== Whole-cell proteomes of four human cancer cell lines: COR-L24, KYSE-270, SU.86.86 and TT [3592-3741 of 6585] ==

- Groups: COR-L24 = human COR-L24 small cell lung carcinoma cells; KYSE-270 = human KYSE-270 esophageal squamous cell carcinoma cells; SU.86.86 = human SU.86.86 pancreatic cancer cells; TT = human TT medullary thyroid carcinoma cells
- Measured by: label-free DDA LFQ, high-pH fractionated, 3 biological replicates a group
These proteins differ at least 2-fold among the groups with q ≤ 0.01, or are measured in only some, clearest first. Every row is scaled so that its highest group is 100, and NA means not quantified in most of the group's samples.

- EHD1 – EH domain-containing protein 1; COR-L24 = 36, KYSE-270 = 46, SU.86.86 = 100, TT = 35
- CDCA8 – Borealin; COR-L24 = 100, KYSE-270 = 60, SU.86.86 = 46, TT = 31
- CORO1B – Coronin-1B; COR-L24 = 67, KYSE-270 = 35, SU.86.86 = 83, TT = 100
- FBXO30 – F-box only protein 30; COR-L24 = 100, KYSE-270 = 18, SU.86.86 = 15, TT = 44
- UTP11 – Probable U3 small nucleolar RNA-associated protein 11; COR-L24 = 53, KYSE-270 = 100, SU.86.86 = 89, TT = 35
- CCDC71 – Coiled-coil domain-containing protein 71; COR-L24 = 18, KYSE-270 = 100, SU.86.86 = 28, TT = 23
- PNO1 – RNA-binding protein PNO1; COR-L24 = 51, KYSE-270 = 100, SU.86.86 = 96, TT = 28
- ABI2 – Abl interactor 2; COR-L24 = 52, KYSE-270 = 25, SU.86.86 = 39, TT = 100
- GALM – Galactose mutarotase; COR-L24 = NA, KYSE-270 = 100, SU.86.86 = 20, TT = 45
- COX15 – Heme A synthase COX15; COR-L24 = 30, KYSE-270 = 100, SU.86.86 = 58, TT = 93
- PDIA6 – Protein disulfide-isomerase A6; COR-L24 = 39, KYSE-270 = 54, SU.86.86 = 93, TT = 100
- AFTPH – Aftiphilin; COR-L24 = 78, KYSE-270 = 14, SU.86.86 = 24, TT = 100
- NKTR – NK-tumor recognition protein; COR-L24 = 37, KYSE-270 = 100, SU.86.86 = 66, TT = 27
- CISD2 – CDGSH iron-sulfur domain-containing protein 2; COR-L24 = 49, KYSE-270 = 32, SU.86.86 = 66, TT = 100
- CNTN1 – Contactin-1; COR-L24 = NA, KYSE-270 = 30, SU.86.86 = NA, TT = 100
- SAPCD2 – Suppressor APC domain-containing protein 2; COR-L24 = 61, KYSE-270 = 100, SU.86.86 = 30, TT = 15
- PRPF4 – U4/U6 small nuclear ribonucleoprotein Prp4; COR-L24 = 52, KYSE-270 = 100, SU.86.86 = 72, TT = 36
- LCOR – Ligand-dependent corepressor; COR-L24 = 36, KYSE-270 = 18, SU.86.86 = 28, TT = 100
- BIRC6 – Dual E2 ubiquitin-conjugating enzyme/E3 ubiquitin-protein ligase BIRC6; COR-L24 = 100, KYSE-270 = 42, SU.86.86 = 34, TT = 66
- SMCHD1 – Structural maintenance of chromosomes flexible hinge domain-containing protein 1; COR-L24 = 94, KYSE-270 = 43, SU.86.86 = 100, TT = 41
- CUL5 – Cullin-5; COR-L24 = 100, KYSE-270 = 33, SU.86.86 = 64, TT = 55
- SLC4A11 – Solute carrier family 4 member 11; COR-L24 = NA, KYSE-270 = 100, SU.86.86 = 52, TT = 8
- ITGAV – Integrin alpha-V; COR-L24 = 34, KYSE-270 = 50, SU.86.86 = 100, TT = 50
- GALNT1 – Polypeptide N-acetylgalactosaminyltransferase 1; COR-L24 = 33, KYSE-270 = 30, SU.86.86 = 31, TT = 100
- PSMG2 – Proteasome assembly chaperone 2; COR-L24 = 68, KYSE-270 = 100, SU.86.86 = 60, TT = 27
- ARF4 – ADP-ribosylation factor 4; COR-L24 = 33, KYSE-270 = 36, SU.86.86 = 100, TT = 27
- GBA2 – Non-lysosomal glucosylceramidase; COR-L24 = 14, KYSE-270 = NA, SU.86.86 = 55, TT = 100
- NOA1 – Nitric oxide-associated protein 1; COR-L24 = 22, KYSE-270 = 87, SU.86.86 = 100, TT = 49
- NDUFB9 – NADH dehydrogenase [ubiquinone] 1 beta subcomplex subunit 9; COR-L24 = 29, KYSE-270 = 100, SU.86.86 = 68, TT = 99
- NUDT2 – Bis(5'-nucleosyl)-tetraphosphatase [asymmetrical]; COR-L24 = 100, KYSE-270 = 17, SU.86.86 = NA, TT = 22
- KIF13B – Kinesin-like protein KIF13B; COR-L24 = 100, KYSE-270 = 29, SU.86.86 = 38, TT = 55
- RMDN1 – Regulator of microtubule dynamics protein 1; COR-L24 = 24, KYSE-270 = 46, SU.86.86 = 100, TT = 65
- B3GAT3 – Galactosylgalactosylxylosylprotein 3-beta-glucuronosyltransferase 3; COR-L24 = 100, KYSE-270 = 35, SU.86.86 = 32, TT = 96
- LGALS1 – Galectin-1; COR-L24 = NA, KYSE-270 = 23, SU.86.86 = 100, TT = NA
- LMAN2L – VIP36-like protein; COR-L24 = 34, KYSE-270 = 100, SU.86.86 = 69, TT = 40
- TMEM165 – Putative divalent cation/proton antiporter TMEM165; COR-L24 = 32, KYSE-270 = 28, SU.86.86 = 63, TT = 100
- SPCS2 – Signal peptidase complex subunit 2; COR-L24 = 25, KYSE-270 = 54, SU.86.86 = 100, TT = 76
- CSK – Tyrosine-protein kinase CSK; COR-L24 = 100, KYSE-270 = 34, SU.86.86 = 48, TT = 91
- APOBEC3B – DNA dC->dU-editing enzyme APOBEC-3B; COR-L24 = NA, KYSE-270 = 100, SU.86.86 = 54, TT = 25
- UIMC1 – BRCA1-A complex subunit RAP80; COR-L24 = 25, KYSE-270 = 100, SU.86.86 = 34, TT = 27
- MND1 – Meiotic nuclear division protein 1 homolog; COR-L24 = 81, KYSE-270 = 100, SU.86.86 = 89, TT = 15
- GSTT1 – Glutathione S-transferase theta-1; COR-L24 = NA, KYSE-270 = NA, SU.86.86 = 16, TT = 100
- SRRM2 – Serine/arginine repetitive matrix protein 2; COR-L24 = 41, KYSE-270 = 82, SU.86.86 = 100, TT = 45
- WDR1 – WD repeat-containing protein 1; COR-L24 = 59, KYSE-270 = 35, SU.86.86 = 100, TT = 60
- CLUH – Clustered mitochondria protein homolog; COR-L24 = 35, KYSE-270 = 100, SU.86.86 = 67, TT = 41
- FBXL6 – F-box/LRR-repeat protein 6; COR-L24 = NA, KYSE-270 = 100, SU.86.86 = 68, TT = 18
- WDFY3 – WD repeat and FYVE domain-containing protein 3; COR-L24 = 27, KYSE-270 = NA, SU.86.86 = 6, TT = 100
- USP42 – Ubiquitin carboxyl-terminal hydrolase 42; COR-L24 = 38, KYSE-270 = 100, SU.86.86 = 11, TT = NA
- GAK – Cyclin-G-associated kinase; COR-L24 = 87, KYSE-270 = 28, SU.86.86 = 40, TT = 100
- ZRANB3 – DNA annealing helicase and endonuclease ZRANB3; COR-L24 = 11, KYSE-270 = 100, SU.86.86 = NA, TT = NA
- NOP58 – Nucleolar protein 58; COR-L24 = 47, KYSE-270 = 100, SU.86.86 = 86, TT = 36
- NLE1 – Notchless protein homolog 1; COR-L24 = 34, KYSE-270 = 87, SU.86.86 = 100, TT = 31
- NOP10 – H/ACA ribonucleoprotein complex subunit 3; COR-L24 = 28, KYSE-270 = 100, SU.86.86 = 41, TT = 49
- PFDN1 – Prefoldin subunit 1; COR-L24 = 90, KYSE-270 = 32, SU.86.86 = 49, TT = 100
- PHC3 – Polyhomeotic-like protein 3; COR-L24 = 29, KYSE-270 = 100, SU.86.86 = 32, TT = 65
- CMPK1 – UMP-CMP kinase; COR-L24 = 70, KYSE-270 = 36, SU.86.86 = 49, TT = 100
- FAHD1 – Oxaloacetate tautomerase FAHD1, mitochondrial; COR-L24 = 20, KYSE-270 = 76, SU.86.86 = 35, TT = 100
- ATP7B – Copper-transporting ATPase 2; COR-L24 = 100, KYSE-270 = 19, SU.86.86 = NA, TT = 19
- PDAP1 – 28 kDa heat- and acid-stable phosphoprotein; COR-L24 = 100, KYSE-270 = 34, SU.86.86 = 44, TT = 82
- MLST8 – Target of rapamycin complex subunit LST8; COR-L24 = 61, KYSE-270 = 29, SU.86.86 = 7, TT = 100
- SNAP25 – Synaptosomal-associated protein 25; COR-L24 = 100, KYSE-270 = NA, SU.86.86 = NA, TT = 31
- MNAT1 – CDK-activating kinase assembly factor MAT1; COR-L24 = 32, KYSE-270 = 100, SU.86.86 = 89, TT = 32
- DYNC1I2 – Cytoplasmic dynein 1 intermediate chain 2; COR-L24 = 100, KYSE-270 = 31, SU.86.86 = 39, TT = 66
- WHR1 – Winged helix repair factor 1; COR-L24 = 100, KYSE-270 = 91, SU.86.86 = 9, TT = 81
- ABCC8 – ATP-binding cassette sub-family C member 8; COR-L24 = 64, KYSE-270 = NA, SU.86.86 = 25, TT = 100
- COX17 – Cytochrome c oxidase copper chaperone; COR-L24 = 24, KYSE-270 = 42, SU.86.86 = 37, TT = 100
- EXOSC8 – Exosome complex component RRP43; COR-L24 = 27, KYSE-270 = 100, SU.86.86 = 72, TT = 51
- CSNK1A1 – Casein kinase I isoform alpha; COR-L24 = 31, KYSE-270 = 51, SU.86.86 = 100, TT = 55
- SH3PXD2B – SH3 and PX domain-containing protein 2B; COR-L24 = 30, KYSE-270 = 100, SU.86.86 = 30, TT = 41
- PRRC2B – Protein PRRC2B; COR-L24 = 39, KYSE-270 = 79, SU.86.86 = 100, TT = 36
- ADCY9 – Adenylate cyclase type 9; COR-L24 = 23, KYSE-270 = 66, SU.86.86 = NA, TT = 100
- RIOX1 – Ribosomal oxygenase 1; COR-L24 = 30, KYSE-270 = 100, SU.86.86 = 35, TT = 31
- MT-CO2 – Cytochrome c oxidase subunit 2; COR-L24 = 28, KYSE-270 = 100, SU.86.86 = 95, TT = 76
- ELAVL1 – ELAV-like protein 1; COR-L24 = 36, KYSE-270 = 100, SU.86.86 = 47, TT = 30
- BCAP29 – B-cell receptor-associated protein 29; COR-L24 = 14, KYSE-270 = 41, SU.86.86 = 100, TT = NA
- MED27 – Mediator of RNA polymerase II transcription subunit 27; COR-L24 = 34, KYSE-270 = 100, SU.86.86 = 96, TT = 27
- DHX38 – Pre-mRNA-splicing factor ATP-dependent RNA helicase PRP16; COR-L24 = 32, KYSE-270 = 92, SU.86.86 = 100, TT = 59
- PCMT1 – Protein-L-isoaspartate(D-aspartate) O-methyltransferase; COR-L24 = 100, KYSE-270 = 33, SU.86.86 = 52, TT = 69
- SYNE4 – Nesprin-4; COR-L24 = 12, KYSE-270 = NA, SU.86.86 = 100, TT = 22
- FKBP4 – Peptidyl-prolyl cis-trans isomerase FKBP4; COR-L24 = 87, KYSE-270 = 57, SU.86.86 = 100, TT = 40
- GLMP – Glycosylated lysosomal membrane protein; COR-L24 = 23, KYSE-270 = 57, SU.86.86 = 100, TT = 22
- CTU2 – Cytoplasmic tRNA 2-thiolation protein 2; COR-L24 = 23, KYSE-270 = 24, SU.86.86 = 23, TT = 100
- RARS2 – Probable arginine--tRNA ligase, mitochondrial; COR-L24 = 35, KYSE-270 = 52, SU.86.86 = 100, TT = 37
- GATAD2A – Transcriptional repressor p66-alpha; COR-L24 = 49, KYSE-270 = 78, SU.86.86 = 100, TT = 36
- CGGBP1 – CGG triplet repeat-binding protein 1; COR-L24 = 100, KYSE-270 = 28, SU.86.86 = 58, TT = 95
- GNAI2 – Guanine nucleotide-binding protein G(i) subunit alpha-2; COR-L24 = 34, KYSE-270 = 55, SU.86.86 = 100, TT = 62
- RNGTT – mRNA-capping enzyme; COR-L24 = 46, KYSE-270 = 29, SU.86.86 = 100, TT = 30
- CADM4 – Cell adhesion molecule 4; COR-L24 = 81, KYSE-270 = 100, SU.86.86 = NA, TT = 29
- ARAP1 – Arf-GAP with Rho-GAP domain, ANK repeat and PH domain-containing protein 1; COR-L24 = 45, KYSE-270 = 30, SU.86.86 = 75, TT = 100
- STAG2 – Cohesin subunit SA-2; COR-L24 = 66, KYSE-270 = 100, SU.86.86 = 35, TT = 56
- QTRT2 – Queuine tRNA-ribosyltransferase accessory subunit 2; COR-L24 = 69, KYSE-270 = 100, SU.86.86 = 59, TT = 28
- IQCB1 – IQ calmodulin-binding motif-containing protein 1; COR-L24 = 100, KYSE-270 = 9, SU.86.86 = NA, TT = NA
- CHGA – Chromogranin-A; COR-L24 = 27, KYSE-270 = NA, SU.86.86 = NA, TT = 100
- ZNF185 – Zinc finger protein 185; COR-L24 = 42, KYSE-270 = 53, SU.86.86 = 100, TT = NA
- NFATC1 – Nuclear factor of activated T-cells, cytoplasmic 1; COR-L24 = 100, KYSE-270 = 9, SU.86.86 = 35, TT = 32
- TIPRL – TIP41-like protein; COR-L24 = 84, KYSE-270 = 41, SU.86.86 = 31, TT = 100
- TMEM51 – Transmembrane protein 51; COR-L24 = 30, KYSE-270 = 24, SU.86.86 = 100, TT = NA
- VPS53 – Vacuolar protein sorting-associated protein 53 homolog; COR-L24 = 100, KYSE-270 = 29, SU.86.86 = 29, TT = 70
- MAN1B1 – Endoplasmic reticulum mannosyl-oligosaccharide 1,2-alpha-mannosidase; COR-L24 = 28, KYSE-270 = 100, SU.86.86 = 84, TT = 78
- POLD2 – DNA polymerase delta subunit 2; COR-L24 = 100, KYSE-270 = 89, SU.86.86 = 76, TT = 28
- PPP3CB – Serine/threonine-protein phosphatase 2B catalytic subunit beta isoform; COR-L24 = 74, KYSE-270 = 30, SU.86.86 = 69, TT = 100
- RPS14 – Small ribosomal subunit protein uS11; COR-L24 = 36, KYSE-270 = 82, SU.86.86 = 100, TT = 55
- PDF – Peptide deformylase, mitochondrial; COR-L24 = 18, KYSE-270 = 26, SU.86.86 = 100, TT = 37
- PAIP1 – Polyadenylate-binding protein-interacting protein 1; COR-L24 = 100, KYSE-270 = 42, SU.86.86 = 34, TT = 89
- ARPC5L – Actin-related protein 2/3 complex subunit 5-like protein; COR-L24 = 38, KYSE-270 = 37, SU.86.86 = 100, TT = 30
- SHFL – Shiftless antiviral inhibitor of ribosomal frameshifting protein; COR-L24 = 36, KYSE-270 = 100, SU.86.86 = 12, TT = 49
- CEND1 – Cell cycle exit and neuronal differentiation protein 1; COR-L24 = NA, KYSE-270 = 21, SU.86.86 = NA, TT = 100
- MICALL1 – MICAL-like protein 1; COR-L24 = 58, KYSE-270 = 21, SU.86.86 = 100, TT = 35
- RINL – Ras and Rab interactor-like protein; COR-L24 = 38, KYSE-270 = NA, SU.86.86 = 15, TT = 100
- KRR1 – KRR1 small subunit processome component homolog; COR-L24 = 30, KYSE-270 = 100, SU.86.86 = 67, TT = 31
- CDK5RAP2 – CDK5 regulatory subunit-associated protein 2; COR-L24 = 100, KYSE-270 = 69, SU.86.86 = 22, TT = 49
- EHMT2 – Histone-lysine N-methyltransferase EHMT2; COR-L24 = 33, KYSE-270 = 100, SU.86.86 = 67, TT = 50
- AQR – RNA helicase aquarius; COR-L24 = 53, KYSE-270 = 100, SU.86.86 = 76, TT = 40
- CAMK1D – Calcium/calmodulin-dependent protein kinase type 1D; COR-L24 = 100, KYSE-270 = 25, SU.86.86 = NA, TT = 86
- USO1 – General vesicular transport factor p115; COR-L24 = 38, KYSE-270 = 39, SU.86.86 = 58, TT = 100
- MCM4 – DNA replication licensing factor MCM4; COR-L24 = 73, KYSE-270 = 100, SU.86.86 = 68, TT = 40
- TMEM62 – Transmembrane protein 62; COR-L24 = 28, KYSE-270 = 7, SU.86.86 = 100, TT = NA
- ALDOC – Fructose-bisphosphate aldolase C; COR-L24 = 16, KYSE-270 = 40, SU.86.86 = 12, TT = 100
- ATP5PO – ATP synthase peripheral stalk subunit OSCP, mitochondrial; COR-L24 = 36, KYSE-270 = 83, SU.86.86 = 43, TT = 100
- MIA3 – Transport and Golgi organization protein 1 homolog; COR-L24 = 39, KYSE-270 = 85, SU.86.86 = 48, TT = 100
- RBBP8 – DNA endonuclease RBBP8; COR-L24 = 11, KYSE-270 = 100, SU.86.86 = 39, TT = NA
- STUB1 – E3 ubiquitin-protein ligase CHIP; COR-L24 = 39, KYSE-270 = 33, SU.86.86 = 90, TT = 100
- RBX1 – E3 ubiquitin-protein ligase RBX1; COR-L24 = 56, KYSE-270 = 31, SU.86.86 = 35, TT = 100
- TMEM106C – Transmembrane protein 106C; COR-L24 = 100, KYSE-270 = 9, SU.86.86 = 25, TT = 7
- TBC1D22B – TBC1 domain family member 22B; COR-L24 = 76, KYSE-270 = 55, SU.86.86 = 19, TT = 100
- IGBP1 – Immunoglobulin-binding protein 1; COR-L24 = 100, KYSE-270 = 56, SU.86.86 = 26, TT = 50
- MOB1A – MOB kinase activator 1A; COR-L24 = 100, KYSE-270 = 32, SU.86.86 = 41, TT = 69
- ZNF512 – Zinc finger protein 512; COR-L24 = 53, KYSE-270 = 79, SU.86.86 = 33, TT = 100
- SLC30A7 – Zinc transporter 7; COR-L24 = 23, KYSE-270 = 51, SU.86.86 = 100, TT = 29
- PIGQ – Phosphatidylinositol N-acetylglucosaminyltransferase subunit Q; COR-L24 = 24, KYSE-270 = 35, SU.86.86 = 77, TT = 100
- FAR1 – Fatty acyl-CoA reductase 1; COR-L24 = 48, KYSE-270 = 100, SU.86.86 = 63, TT = 34
- COL22A1 – Collagen alpha-1(XXII) chain; COR-L24 = 100, KYSE-270 = NA, SU.86.86 = 18, TT = 17
- TMEM259 – Membralin; COR-L24 = 13, KYSE-270 = 13, SU.86.86 = 100, TT = 32
- EBAG9 – Receptor-binding cancer antigen expressed on SiSo cells; COR-L24 = 33, KYSE-270 = 29, SU.86.86 = 46, TT = 100
- SLC25A4 – ADP/ATP translocase 1; COR-L24 = 37, KYSE-270 = 48, SU.86.86 = 34, TT = 100
- EEF1D – Elongation factor 1-delta; COR-L24 = 35, KYSE-270 = 66, SU.86.86 = 100, TT = 44
- PYCR2 – Pyrroline-5-carboxylate reductase 2; COR-L24 = 32, KYSE-270 = 100, SU.86.86 = 71, TT = 67
- AIFM1 – Apoptosis-inducing factor 1, mitochondrial; COR-L24 = 38, KYSE-270 = 100, SU.86.86 = 43, TT = 60
- AP1G1 – AP-1 complex subunit gamma-1; COR-L24 = 45, KYSE-270 = 36, SU.86.86 = 66, TT = 100
- OSBP2 – Oxysterol-binding protein 2; COR-L24 = 100, KYSE-270 = NA, SU.86.86 = NA, TT = 12
- MRPS34 – Small ribosomal subunit protein mS34; COR-L24 = 26, KYSE-270 = 100, SU.86.86 = 60, TT = 63
- ANK3 – Ankyrin-3; COR-L24 = 34, KYSE-270 = 41, SU.86.86 = 100, TT = 70
- SPDL1 – Protein Spindly; COR-L24 = 35, KYSE-270 = 77, SU.86.86 = 100, TT = 19
- BRD4 – Bromodomain-containing protein 4; COR-L24 = 38, KYSE-270 = 100, SU.86.86 = 45, TT = 45
- BCL7C – B-cell CLL/lymphoma 7 protein family member C; COR-L24 = 14, KYSE-270 = 100, SU.86.86 = 61, TT = 58
- VPS25 – Vacuolar protein-sorting-associated protein 25; COR-L24 = 80, KYSE-270 = 31, SU.86.86 = 12, TT = 100
- NT5C2 – Cytosolic purine 5'-nucleotidase; COR-L24 = 100, KYSE-270 = 44, SU.86.86 = 32, TT = 84
- FRAS1 – Extracellular matrix organizing protein FRAS1; COR-L24 = 100, KYSE-270 = 78, SU.86.86 = 53, TT = 14
- NIBAN2 – Protein Niban 2; COR-L24 = 43, KYSE-270 = 95, SU.86.86 = 100, TT = 36
- ADO – 2-aminoethanethiol dioxygenase; COR-L24 = 78, KYSE-270 = 26, SU.86.86 = 32, TT = 100